**Time course of protein levels in differentiated human HepaRG cells exposed to tebufenpyrad or solvent**

Differentiated HepaRG cells, a human liver progenitor line that matures into hepatocyte-like cells, were given fresh medium containing 10 µM tebufenpyrad or the 1% DMSO solvent alone and harvested after 1, 4, 8 and 24 hours. Tebufenpyrad is a pesticide that inhibits mitochondrial complex I, the entry point of the respiratory chain. Each time point has its own solvent control, so changes caused by time in culture can be separated from those caused by the compound.

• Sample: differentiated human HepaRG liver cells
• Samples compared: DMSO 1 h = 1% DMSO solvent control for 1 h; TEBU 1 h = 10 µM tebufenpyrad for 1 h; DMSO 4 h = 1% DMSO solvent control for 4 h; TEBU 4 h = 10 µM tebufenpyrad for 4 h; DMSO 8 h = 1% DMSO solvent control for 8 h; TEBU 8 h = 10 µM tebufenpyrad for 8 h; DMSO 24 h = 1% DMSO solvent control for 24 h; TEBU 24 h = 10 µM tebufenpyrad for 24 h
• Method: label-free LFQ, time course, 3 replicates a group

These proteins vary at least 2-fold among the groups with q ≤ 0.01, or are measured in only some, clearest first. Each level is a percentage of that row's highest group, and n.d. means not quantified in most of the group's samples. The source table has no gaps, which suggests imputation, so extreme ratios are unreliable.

symbol	name	DMSO 1 h	TEBU 1 h	DMSO 4 h	TEBU 4 h	DMSO 8 h	TEBU 8 h	DMSO 24 h	TEBU 24 h
S100A2	Protein S100-A2	11	8	14	9	23	13	83	100
PEG10	Retrotransposon-derived protein PEG10	100	97	89	89	89	79	45	29
RBMX/RBMXL1	RNA-binding motif protein, X chromosome	22	33	27	38	27	36	41	100
AKAP12	A-kinase anchor protein 12	21	24	52	15	100	33	25	45
CYP2C8	Cytochrome P450 2C8	100	96	76	65	75	61	45	30
LMNA	Prelamin-A/C	37	34	52	65	31	35	61	100
CYP3A5	Cytochrome P450 3A5	100	96	88	79	73	68	33	35
C3	Complement C3	78	64	79	50	87	50	100	25
CYP2A6/CYP2A13	Cytochrome P450 2A6	81	100	96	70	79	66	21	35
SDF4	45 kDa calcium-binding protein	72	77	87	65	89	51	100	37
SARNP	SAP domain-containing ribonucleoprotein	44	77	65	100	26	73	89	90
CYP3A4	Cytochrome P450 3A4	100	96	96	99	90	78	40	45
FLNA	Filamin-A	47	53	51	43	50	57	71	100
SCD	Stearoyl-CoA desaturase	100	87	84	25	96	22	46	29
RBM3	RNA-binding protein 3	38	41	54	37	54	39	100	22
PLIN2	Perilipin-2	72	64	83	75	67	76	39	100
STAT3	Signal transducer and activator of transcription 3	91	80	82	74	98	65	100	48
ORM1	Alpha-1-acid glycoprotein 1	73	66	76	64	75	67	100	34
HNRNPAB	Heterogeneous nuclear ribonucleoprotein A/B	32	59	66	80	68	72	89	100
PURA	Transcriptional activator protein Pur-alpha	83	88	80	80	79	100	28	83
HNRNPA2B1	Heterogeneous nuclear ribonucleoproteins A2/B1	47	70	67	87	49	68	83	100
SCLY	Selenocysteine lyase	40	100	78	80	66	80	77	74
YARS1	Tyrosine--tRNA ligase, cytoplasmic	46	69	74	66	73	78	73	100
PRPS2	Ribose-phosphate pyrophosphokinase 2	27	50	65	52	61	63	100	66
CD59	CD59 glycoprotein	30	54	62	89	51	59	72	100
ACTL8	Actin-like protein 8	41	45	54	40	61	40	100	55
SAA1	Serum amyloid A-1 protein	61	53	91	51	86	55	100	45
STX12	Syntaxin-12	79	97	96	94	70	31	69	100
HNRNPA3	Heterogeneous nuclear ribonucleoprotein A3	34	65	65	87	51	74	86	100
CSDE1	Cold shock domain-containing protein E1	76	73	82	56	100	60	94	50
MME	Neprilysin	37	67	73	95	67	72	76	100
EDF1	Endothelial differentiation-related factor 1	55	58	57	48	73	49	100	52
HNRNPA1/HNRNPA1L2	Heterogeneous nuclear ribonucleoprotein A1	43	70	82	98	65	79	94	100
GNG12	Guanine nucleotide-binding protein G(I)/G(S)/G(O) subunit gamma-12	66	69	64	78	42	62	69	100
UPP1	Uridine phosphorylase 1	47	44	53	43	46	53	51	100
BCLAF1	Bcl-2-associated transcription factor 1	54	64	66	81	50	56	80	100

The drug-metabolising cytochromes P450 3A4, 3A5, 2C8 and 2A6 fall by 24 hours in solvent-treated and tebufenpyrad-treated cells alike, so this decline reflects time after the medium change rather than the pesticide; S100A2 rises at 24 hours in both as well. By contrast, stearoyl-CoA desaturase is lower with tebufenpyrad at 4 and 8 hours, and the acute-phase proteins complement C3, serum amyloid A-1 and alpha-1-acid glycoprotein 1 are lower with tebufenpyrad than with solvent at 24 hours.